== Human plasma metabolites after a week of naproxen, celecoxib or placebo, before and 4 h after dosing ==

Healthy adult volunteers took naproxen, celecoxib or placebo twice daily for seven days in a randomized, double-blind crossover trial, with washout periods between phases. Naproxen inhibits both cyclooxygenase isoforms (COX-1 and COX-2), whereas celecoxib selectively inhibits COX-2; both lower prostaglandin production. Plasma was sampled just before the final dose and again four hours later, roughly the trough and peak of drug activity, and analysed with a targeted polar metabolite panel.

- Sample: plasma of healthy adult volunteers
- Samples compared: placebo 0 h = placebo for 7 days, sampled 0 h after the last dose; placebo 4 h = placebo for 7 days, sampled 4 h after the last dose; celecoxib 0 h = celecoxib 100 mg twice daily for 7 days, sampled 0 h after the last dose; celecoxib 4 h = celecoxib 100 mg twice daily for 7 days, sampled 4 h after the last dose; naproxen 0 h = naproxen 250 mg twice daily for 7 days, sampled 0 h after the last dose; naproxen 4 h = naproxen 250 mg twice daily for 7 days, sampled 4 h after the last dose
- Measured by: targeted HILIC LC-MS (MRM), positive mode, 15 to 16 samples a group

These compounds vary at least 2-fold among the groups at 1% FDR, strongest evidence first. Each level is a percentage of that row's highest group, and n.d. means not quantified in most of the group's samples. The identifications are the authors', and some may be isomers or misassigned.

metabolite	placebo 0 h	placebo 4 h	celecoxib 0 h	celecoxib 4 h	naproxen 0 h	naproxen 4 h
CAR 18:2	37	30	40	28	83	100
CAR 10:0	100	34	99	32	97	31
CAR 8:0	92	37	99	36	100	32
CAR 14:1	71	35	85	20	100	25
CAR 12:0	91	34	93	36	100	30
CAR 10:1	93	53	85	34	100	38
Phenylacetylglycine	35	85	24	100	43	73
CAR 6:0	93	68	99	56	100	47
dAMP	67	95	29	100	70	42
CAR 2:0	93	57	100	49	95	50

Medium-chain acylcarnitines such as CAR 8:0, CAR 10:0 and CAR 12:0 are roughly two- to threefold lower at 4 h than at 0 h in every arm, placebo included, so this drop is not a drug effect and likely reflects time of day or meal intake. Phenylacetylglycine, a product of gut microbial phenylalanine metabolism, likewise rises at 4 h in all three arms. Linoleoylcarnitine (CAR 18:2) is the exception, being highest in both naproxen groups.